**Human Huh7 hepatoma cells exposed to ferric ammonium citrate with or without trace copper**

Huh7 hepatoma cells, used here as a model of iron-loaded hepatocytes in hereditary hemochromatosis, were grown for 24 h in plain medium or with 1 or 10 mM ferric ammonium citrate (FAC), a soluble iron source. In the Cu-FAC groups the same iron doses carried trace copper (0.3 or 3 µM), which on its own is harmless. The study proposes that copper turns tolerated iron overload into proteotoxic, mitochondrial toxicity that damages iron-sulfur cluster enzymes, rather than acting through the Fenton-chemistry oxidative damage usually blamed for iron toxicity.

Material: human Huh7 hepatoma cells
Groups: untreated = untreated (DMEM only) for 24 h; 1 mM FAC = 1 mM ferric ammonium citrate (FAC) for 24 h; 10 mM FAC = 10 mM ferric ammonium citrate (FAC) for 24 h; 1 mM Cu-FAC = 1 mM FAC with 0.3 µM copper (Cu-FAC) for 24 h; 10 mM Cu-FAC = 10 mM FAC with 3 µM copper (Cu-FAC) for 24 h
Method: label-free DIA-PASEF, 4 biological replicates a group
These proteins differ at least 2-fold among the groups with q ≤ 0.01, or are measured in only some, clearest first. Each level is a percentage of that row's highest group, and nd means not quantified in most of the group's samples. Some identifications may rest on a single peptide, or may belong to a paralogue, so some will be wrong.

Gene	Protein name	untreated	1 mM FAC	10 mM FAC	1 mM Cu-FAC	10 mM Cu-FAC
CRYAB	Alpha-crystallin B chain	11	14	22	15	100
NCOA4	Nuclear receptor coactivator 4	17	42	100	52	83
GDF15	Growth/differentiation factor 15	17	40	100	43	89
TMEM59	Transmembrane protein 59	20	39	100	51	84
SLC40A1	Ferroportin	20	64	100	66	65
SERPINE1	Plasminogen activator inhibitor 1	20	42	83	45	100
ARRDC3	Arrestin domain-containing protein 3	22	41	100	42	73
ITM2C	Integral membrane protein 2C	23	44	100	52	89
APLP2	Amyloid beta precursor like protein 2	24	46	100	54	84
AREG	Amphiregulin	18	65	100	64	88
LGR5	Leucine-rich repeat-containing G-protein coupled receptor 5	26	56	100	67	85
TNFRSF21	Tumor necrosis factor receptor superfamily member 21	26	51	100	58	100
ZFAND2A	AN1-type zinc finger protein 2A	20	25	35	25	100
APP	Amyloid-beta precursor protein	27	53	98	58	100
UBL3	Ubiquitin-like protein 3	26	47	79	49	100
NDFIP1	NEDD4 family-interacting protein 1	22	47	100	62	70
NBR1	Next to BRCA1 gene 1 protein	29	41	100	47	84
SDC4	Syndecan-4	24	40	100	48	90
HMOX1	Heme oxygenase 1	32	39	67	41	100
TNFRSF10B	Tumor necrosis factor receptor superfamily member 10B	31	55	100	61	99
SERPINF1	Pigment epithelium-derived factor	31	35	78	34	100
ITM2B	Integral membrane protein 2B	25	47	100	52	88
LAPTM4A	Lysosomal-associated transmembrane protein 4A	19	47	100	53	66
LRP10	Low-density lipoprotein receptor-related protein 10	25	61	100	64	98
TGFBR3	Transforming growth factor beta receptor type 3	28	47	100	56	87
TMEM248	Transmembrane protein 248	27	46	100	50	97
LRP11	Low-density lipoprotein receptor-related protein 11	27	39	100	47	100
GADD45B	Growth arrest and DNA damage-inducible protein GADD45 beta	19	24	25	21	100
INHBE	Inhibin beta E chain	23	35	99	39	100
SQSTM1	Sequestosome-1	31	51	100	51	83
TGFBI	Transforming growth factor-beta-induced protein ig-h3	30	35	100	42	99
FTL	Ferritin light chain	31	95	96	100	65
TAX1BP1	Tax1-binding protein 1	37	53	100	58	100
RPS27A	Ubiquitin-ribosomal protein eS31 fusion protein	100	76	69	68	24
NDFIP2	NEDD4 family-interacting protein 2	28	60	100	63	90
BGN	Biglycan	28	51	100	61	95
PTP4A1	Protein tyrosine phosphatase type IVA 1	30	29	72	32	100
CLSTN3	Calsyntenin-3	36	54	100	61	87
LTBP1	Latent-transforming growth factor beta-binding protein 1	29	47	99	52	100
ADIPOR1	Adiponectin receptor protein 1	30	47	100	46	94
LGR4	Leucine-rich repeat-containing G-protein coupled receptor 4	37	53	100	63	83
FTH1	Ferritin heavy chain	28	100	93	95	65
ZDHHC9	Palmitoyltransferase ZDHHC9	33	46	100	58	82
LRIG3	Leucine-rich repeats and immunoglobulin-like domains protein 3	35	60	100	65	86
NPDC1	Neural proliferation differentiation and control protein 1	23	41	100	48	100
TGFBR2	TGF-beta receptor type-2	38	67	93	71	100
SLC16A9	Monocarboxylate transporter 9	30	38	100	39	87
STC2	Stanniocalcin-2	28	39	93	38	100
SPP1	Osteopontin	30	51	100	49	85
MANSC1	MANSC domain-containing protein 1	29	51	92	58	100
RNF19A	E3 ubiquitin-protein ligase RNF19A	34	61	100	65	90
GPC3	Glypican-3	39	58	100	65	91
AGT	Angiotensinogen	39	43	100	46	95
CLU	Clusterin	41	45	100	52	95
MAP1LC3B2/MAP1LC3B	Microtubule-associated protein 1 light chain 3 beta 2	38	49	90	49	100
RNF24	RING finger protein 24	24	42	94	47	100
FGFR4	Fibroblast growth factor receptor 4	36	56	100	63	72
CCPG1	Cell cycle progression protein 1	42	49	95	49	100
TMEM132A	Transmembrane protein 132A	36	52	100	60	96
IREB2	Iron-responsive element-binding protein 2	100	41	50	41	73
UNC5B	Netrin receptor UNC5B	63	35	88	40	100
TMEM127	Transmembrane protein 127	29	56	93	59	100
APOE	Apolipoprotein E	46	56	96	59	100
ACTG1	Actin, cytoplasmic 2	100	93	43	79	27
FN1	Fibronectin	38	45	100	49	96
ACP5	Tartrate-resistant acid phosphatase type 5	34	45	100	43	100
MFGE8	Lactadherin	39	60	100	66	90
PTGDR2	Prostaglandin D2 receptor 2	26	45	100	42	94
NTS	Neurotensin/neuromedin N	34	61	88	66	100
JUNB	Transcription factor JunB	33	52	57	49	100
FGF19	Fibroblast growth factor 19	27	46	100	55	70
ZNRF3	E3 ubiquitin-protein ligase ZNRF3	35	57	100	65	81
BRI3	Membrane protein BRI3	34	45	100	61	70
ABHD14A	Protein ABHD14A	37	54	100	53	94
SLC7A11	Cystine/glutamate transporter	37	61	100	57	91
GADD45A	Growth arrest and DNA damage-inducible protein GADD45 alpha	25	37	33	32	100
PTTG1IP	Pituitary tumor-transforming gene 1 protein-interacting protein	100	82	48	56	33
NPNT	Nephronectin	31	51	77	47	100
LRRN1	Leucine-rich repeat neuronal protein 1	33	53	100	58	95
ID1	DNA-binding protein inhibitor ID-1	100	62	47	61	33
TNFRSF1A	Tumor necrosis factor receptor superfamily member 1A	39	53	100	60	84
RNF149	E3 ubiquitin-protein ligase RNF149	41	61	100	69	76
IFITM3	Interferon-induced transmembrane protein 3	32	53	100	57	79
IL32	Interleukin-32	35	62	99	73	100
PCDHGB5	Protocadherin gamma-B5	39	57	100	57	87
IL13RA1	Interleukin-13 receptor subunit alpha-1	38	58	100	60	92
CRIM1	Cysteine-rich motor neuron 1 protein	29	51	80	60	100
CCNB1	G2/mitotic-specific cyclin-B1	86	92	94	100	46
TGFBR1	TGF-beta receptor type-1	40	57	100	65	92
LAPTM4B	Lysosomal-associated transmembrane protein 4B	24	46	100	39	70
SEZ6L2	Seizure 6-like protein 2	37	53	100	55	79
TBX2	T-box transcription factor TBX2	100	55	46	50	39
IFNGR1	Interferon gamma receptor 1	37	61	100	60	82
BMPR1A	Bone morphogenetic protein receptor type-1A	39	62	100	71	99
SPRY2	Protein sprouty homolog 2	41	60	98	72	100
HTRA3	Serine protease HTRA3	37	38	100	53	85
BMP2	Bone morphogenetic protein 2	45	54	100	60	100
DGCR2	Integral membrane protein DGCR2/IDD	41	60	100	69	89
TSPAN13	Tetraspanin-13	100	91	72	75	31
TNIP1	TNFAIP3-interacting protein 1	46	54	93	58	100
LDLR	Low-density lipoprotein receptor	42	63	100	68	90
KLB	Beta-klotho	47	60	100	62	95
VLDLR	Very low-density lipoprotein receptor	48	55	93	60	100
HSPA6	Heat shock 70 kDa protein 6	54	36	43	35	100
MVP	Major vault protein	41	45	74	45	100
SCGB1A1	Uteroglobin	100	53	45	26	25
IL6ST	Interleukin-6 receptor subunit beta	45	60	100	64	92
FGFR3	Fibroblast growth factor receptor 3	47	59	100	59	96
DGKK	Diacylglycerol kinase kappa	100	42	40	52	29
NCF2	Neutrophil cytosol factor 2	27	39	53	42	100
UGCG	Ceramide glucosyltransferase	37	58	93	67	100
PRTG	Protogenin	40	56	100	59	98
HPN	Serine protease hepsin	30	37	100	43	90
PCDHB5	Protocadherin beta-5	42	59	100	73	83
MDK	Midkine	47	44	100	40	76
HS6ST2	Heparan-sulfate 6-O-sulfotransferase 2	39	51	100	59	85
ATF3	Cyclic AMP-dependent transcription factor ATF-3	36	50	68	42	100
RNF11	RING finger protein 11	36	53	83	56	100
OSGIN1	Oxidative stress-induced growth inhibitor 1	32	43	59	52	100
CNBP	CCHC-type zinc finger nucleic acid binding protein	100	90	69	57	42
QSOX1	Sulfhydryl oxidase 1	40	51	100	52	95
BMPR2	Bone morphogenetic protein receptor type-2	44	61	100	65	96
SYT11	Synaptotagmin-11	39	68	100	73	90
SLC43A2	Large neutral amino acids transporter small subunit 4	43	71	100	70	87
CLDN12	Claudin-12	39	64	100	65	91
SLC38A3	Sodium-coupled neutral amino acid transporter 3	42	50	100	55	80
WBP1L	WW domain binding protein 1-like	33	59	100	60	96
SNN	Stannin	40	63	100	62	99
ACVR2A	Activin receptor type-2A	45	64	100	73	98
NRP2	Neuropilin-2	31	60	100	63	92
LTBR	Tumor necrosis factor receptor superfamily member 3	40	60	100	59	89
MGAT4B	Alpha-1,3-mannosyl-glycoprotein 4-beta-N-acetylglucosaminyltransferase B	50	55	91	60	100
F2RL1	Proteinase-activated receptor 2	25	50	92	46	100
PCOLCE2	Procollagen C-endopeptidase enhancer 2	44	62	96	69	100
ELOF1	Transcription elongation factor 1 homolog	100	94	73	87	35
TFR2	Transferrin receptor protein 2	45	60	100	64	84
MYRF	Myelin regulatory factor	45	61	100	71	87
BNIP3	BCL2/adenovirus E1B 19 kDa protein-interacting protein 3	42	45	77	52	100
NID1	Nidogen-1	49	57	100	57	89
ZBTB32	Zinc finger and BTB domain-containing protein 32	37	75	73	100	84
TMEM176B	Transmembrane protein 176B	42	52	100	55	88
NOTCH2	Neurogenic locus notch homolog protein 2	45	63	100	74	97
SPRY1	Protein sprouty homolog 1	36	57	100	75	76
FGFRL1	Fibroblast growth factor receptor-like 1	37	38	100	44	75
GJA1	Gap junction alpha-1 protein	39	69	100	81	86
MICB	MHC class I polypeptide-related sequence B	34	48	100	57	78
WBP2	WW domain-binding protein 2	46	61	91	62	100
SULT1C2	Sulfotransferase 1C2	49	50	100	61	98
SGCE	Epsilon-sarcoglycan	38	58	100	61	83
TRIB3	Tribbles homolog 3	30	31	70	49	100
PLTP	Phospholipid transfer protein	43	48	100	46	100
TIMM17A	Mitochondrial import inner membrane translocase subunit Tim17-A	83	100	86	98	41
BNIP3L	BCL2/adenovirus E1B 19 kDa protein-interacting protein 3-like	49	52	84	57	100
FAT1	Protocadherin Fat 1	47	66	100	72	95
GCNT3	Beta-1,3-galactosyl-O-glycosyl-glycoprotein beta-1,6-N-acetylglucosaminyltransferase 3	47	64	100	71	99
NMB	Neuromedin-B	24	27	79	34	100
SAPCD2	Suppressor APC domain-containing protein 2	100	77	69	69	43
SLCO2B1	Solute carrier organic anion transporter family member 2B1	49	58	100	64	99
GAS2L3	GAS2-like protein 3	100	79	64	76	50
LIFR	Leukemia inhibitory factor receptor	47	69	100	70	100
PSRC1	Proline/serine-rich coiled-coil protein 1	100	92	79	88	45
ITPRIPL2	Inositol 1,4,5-trisphosphate receptor-interacting protein-like 2	48	66	97	73	100
RYK	Tyrosine-protein kinase RYK	37	55	82	73	100
CNOT8	CCR4-NOT transcription complex subunit 8	100	92	64	83	50
PIMREG	Protein PIMREG	82	100	100	95	49
SPRY4	Protein sprouty homolog 4	42	52	90	68	100
IL10RB	Interleukin-10 receptor subunit beta	37	56	100	61	93
CXCR4	C-X-C chemokine receptor type 4	27	69	96	100	80
TRPM7	Transient receptor potential cation channel subfamily M member 7	46	56	80	55	100
PRLR	Prolactin receptor	43	59	100	66	76
PCDHB2	Protocadherin beta-2	48	68	100	66	91
PSAP	Prosaposin	48	65	100	79	90
TMEM51	Transmembrane protein 51	42	56	82	53	100
PLEKHB2	Pleckstrin homology domain-containing family B member 2	44	68	94	60	100
CHCHD2	Coiled-coil-helix-coiled-coil-helix domain-containing protein 2	100	83	58	70	30
SLC20A1	Sodium-dependent phosphate transporter 1	50	66	100	68	68
FZD5	Frizzled-5	42	66	95	72	100
MAFF	Transcription factor MafF	45	56	65	57	100
EFNA1	Ephrin-A1	36	41	100	32	69
OSMR	Oncostatin-M-specific receptor subunit beta	46	75	100	89	95
ZNF670	Zinc finger protein 670	100	66	49	60	49
TSPAN4	Tetraspanin-4	47	70	100	68	85
METTL2A	tRNA N(3)-cytidine methyltransferase METTL2A	85	100	70	77	41
ACVR2B	Activin receptor type-2B	39	57	100	68	79
LRIG1	Leucine-rich repeats and immunoglobulin-like domains protein 1	39	67	100	73	92
SPINT1	Kunitz-type protease inhibitor 1	39	45	91	54	100
PAIP2	Polyadenylate-binding protein-interacting protein 2	100	87	64	75	45
TNFRSF19	Tumor necrosis factor receptor superfamily member 19	46	66	100	68	86
QPCT	Glutaminyl-peptide cyclotransferase	35	49	95	54	100
IGSF3	Immunoglobulin superfamily member 3	49	58	100	69	91
GP1BB	Platelet glycoprotein Ib beta chain	43	54	100	60	88
ERVFC1-1	Endogenous retrovirus group FC1 member 1 Env polyprotein	43	50	78	61	100
KLHL24	Kelch-like protein 24	45	56	72	56	100
LIPG	Endothelial lipase	47	63	95	71	100
FHL2	Four and a half LIM domains protein 2	100	88	70	69	45
UBD	Ubiquitin D	40	51	66	55	100
EEF1A1	Elongation factor 1-alpha 1	100	88	69	58	41
TNFRSF10D	Tumor necrosis factor receptor superfamily member 10D	47	75	100	82	94
LIMS1	LIM and senescent cell antigen-like-containing domain protein 1	100	89	77	80	48
ELF3	ETS-related transcription factor Elf-3	43	52	76	59	100
CMC2	COX assembly mitochondrial protein 2 homolog	86	100	71	81	30
CDK18	Cyclin-dependent kinase 18	49	63	81	58	100
ACVR1B	Activin receptor type-1B	50	59	100	65	90
MPZL2	Myelin protein zero-like protein 2	49	59	100	58	77
LECT2	Leukocyte cell-derived chemotaxin-2	39	72	91	74	100
MPV17L2	Mpv17-like protein 2	100	89	67	78	46
BAMBI	BMP and activin membrane-bound inhibitor homolog	47	60	98	59	100
RCHY1	RING finger and CHY zinc finger domain-containing protein 1	100	95	65	75	48
COA4	Cytochrome c oxidase assembly factor 4 homolog, mitochondrial	83	80	89	100	46
MPZL3	Myelin protein zero-like protein 3	40	61	100	68	83
OXTR	Oxytocin receptor	38	61	79	61	100
HGFAC	Hepatocyte growth factor activator serine protease	49	86	83	100	95
FTHL17	Ferritin heavy polypeptide-like 17	39	100	92	87	64
TIMP3	Metalloproteinase inhibitor 3	46	70	100	78	88
COX6B1	Cytochrome c oxidase subunit 6B1	100	95	77	82	42
CXCL5	C-X-C motif chemokine 5	nd	54	100	50	29
MMP15	Matrix metalloproteinase-15	42	46	100	51	97
CFB	Complement factor B	100	69	66	41	44
LTBP3	Latent-transforming growth factor beta-binding protein 3	46	51	97	60	100
ARV1	Protein ARV1	89	100	79	62	40
RASD1	Dexamethasone-induced Ras-related protein 1	34	52	59	49	100
NRSN2	Neurensin-2	38	53	100	55	90
LAMTOR3	Ragulator complex protein LAMTOR3	48	60	100	80	73
JDP2	Jun dimerization protein 2	46	44	65	56	100
PTGER4	Prostaglandin E2 receptor EP4 subtype	49	73	100	76	96
GJC1	Gap junction gamma-1 protein	43	63	100	93	93
CCDC80	Coiled-coil domain-containing protein 80	46	53	83	58	100
ADGRD1	Adhesion G-protein coupled receptor D1	60	54	97	50	100
KCT2	Keratinocyte-associated transmembrane protein 2	50	72	100	70	90
CCDC167	Coiled-coil domain-containing protein 167	89	100	89	91	49
GINM1	Glycoprotein integral membrane protein 1	42	64	100	62	81
CPN2	Carboxypeptidase N subunit 2	64	51	100	46	70
MXRA8	Matrix remodeling-associated protein 8	43	60	100	64	92
PRSS23	Serine protease 23	43	57	92	61	100
H3C1	Histone H3.1	98	100	78	73	42
SHC2	SHC-transforming protein 2	47	50	75	55	100
TIMP2	Metalloproteinase inhibitor 2	43	56	100	64	92
DUSP1	Dual specificity protein phosphatase 1	49	51	49	48	100
SMIM26	Small integral membrane protein 26	89	90	74	100	46
CDON	Cell adhesion molecule-related/down-regulated by oncogenes	44	46	88	48	100
GAL	Galanin peptides	41	48	90	57	100
SERPINA4	Kallistatin	49	69	98	68	100
PPP1R15A	Protein phosphatase 1 regulatory subunit 15A	nd	nd	61	45	100
SPRING1	SREBP regulating gene protein	44	59	100	69	93
TNFAIP8L1	Tumor necrosis factor alpha-induced protein 8-like protein 1	100	90	63	88	42
RNF130	E3 ubiquitin-protein ligase RNF130	nd	45	100	58	97
TTLL13	Tubulin polyglutamylase TTLL13	36	65	92	nd	100
HMGN2	Non-histone chromosomal protein HMG-17	50	54	100	71	43
SERPINA3	Alpha-1-antichymotrypsin	100	54	60	46	39
CCNF	Cyclin-F	100	84	61	89	40
CRYBG1	Beta/gamma crystallin domain-containing protein 1	100	54	49	53	53
CSRNP1	Cysteine/serine-rich nuclear protein 1	45	48	nd	37	100
F2R	Proteinase-activated receptor 1	43	77	100	79	98
DLK1	Protein delta homolog 1	44	53	100	60	79
PTTG1	Securin	100	96	79	76	50
COQ4	Ubiquinone biosynthesis protein COQ4 homolog, mitochondrial	54	50	76	57	100
AZIN1	Antizyme inhibitor 1	nd	44	39	41	100
NCR3LG1	Natural cytotoxicity triggering receptor 3 ligand 1	46	47	90	54	100
SEMA4B	Semaphorin-4B	45	63	99	64	100
NEURL3	E3 ubiquitin-protein ligase NEURL3	nd	59	75	48	100
MMP24	Matrix metalloproteinase-24	nd	46	91	52	100
TMEM106C	Transmembrane protein 106C	41	52	72	43	100
KDELR2	ER lumen protein-retaining receptor 2	78	54	44	56	100
RND1	Rho-related GTP-binding protein Rho6	44	49	76	67	100
NTN4	Netrin-4	46	76	100	74	100
RNF19B	E3 ubiquitin-protein ligase RNF19B	58	58	90	49	100
MGST2	Microsomal glutathione S-transferase 2	73	64	77	46	100
NHLRC1	E3 ubiquitin-protein ligase NHLRC1	47	64	72	75	100
PDGFRB	Platelet-derived growth factor receptor beta	49	70	100	72	81
DGAT2	Diacylglycerol O-acyltransferase 2	62	51	54	47	100
FOSL1	Fos-related antigen 1	49	74	59	82	100
FZD7	Frizzled-7	52	49	89	59	100
ZNF124	Zinc finger protein 124	100	73	58	67	44
PCDHGA10	Protocadherin gamma-A10	nd	40	100	61	63
SLC36A4	Neutral amino acid uniporter 4	41	51	67	50	100
LPAR6	Lysophosphatidic acid receptor 6	49	57	100	72	91
ZNG1B	Zinc-regulated GTPase metalloprotein activator 1B	79	86	71	100	50
SEMA6A	Semaphorin-6A	71	49	100	47	72
CYP39A1	24-hydroxycholesterol 7-alpha-hydroxylase	100	98	84	96	46
GJB1	Gap junction beta-1 protein	45	54	100	80	76
A1BG	Alpha-1B-glycoprotein	58	47	100	73	88
BAAT	Bile acid-CoA:amino acid N-acyltransferase	nd	nd	45	nd	100
TMEM268	Transmembrane protein 268	50	59	100	54	90
ITGB8	Integrin beta-8	43	54	87	89	100
PDX1	Pancreas/duodenum homeobox protein 1	100	72	61	78	49
IL4R	Interleukin-4 receptor subunit alpha	45	55	100	64	71
FBXL8	F-box/LRR-repeat protein 8	66	84	100	99	45
CDKN1C	Cyclin-dependent kinase inhibitor 1C	100	88	48	77	63
TUBA8	Tubulin alpha-8 chain	100	66	57	48	51
BRICD5	BRICHOS domain-containing protein 5	78	79	100	94	45
MAGEF1	Melanoma-associated antigen F1	61	48	67	61	100
NOMO2	BOS complex subunit NOMO2	100	85	83	83	45
NAA60	N-alpha-acetyltransferase 60	94	100	80	69	48
BHLHE41	Class E basic helix-loop-helix protein 41	nd	67	100	49	90
TCN2	Transcobalamin-2	nd	49	100	71	75

The ferritinophagy receptor NCOA4 and the iron exporter ferroportin (SLC40A1) peak with 10 mM FAC, along with many endolysosomal and membrane proteins such as LAPTM4A, ITM2B, APLP2 and SQSTM1, which fits an iron-driven expansion of storage, export and lysosomal handling. Stress-inducible proteins, namely the small heat shock protein CRYAB, ZFAND2A, GADD45B and heme oxygenase 1, peak with 10 mM Cu-FAC, which fits proteotoxic stress. The 10 mM Cu-FAC dose is cytotoxic, so part of its profile may reflect cells that are dying.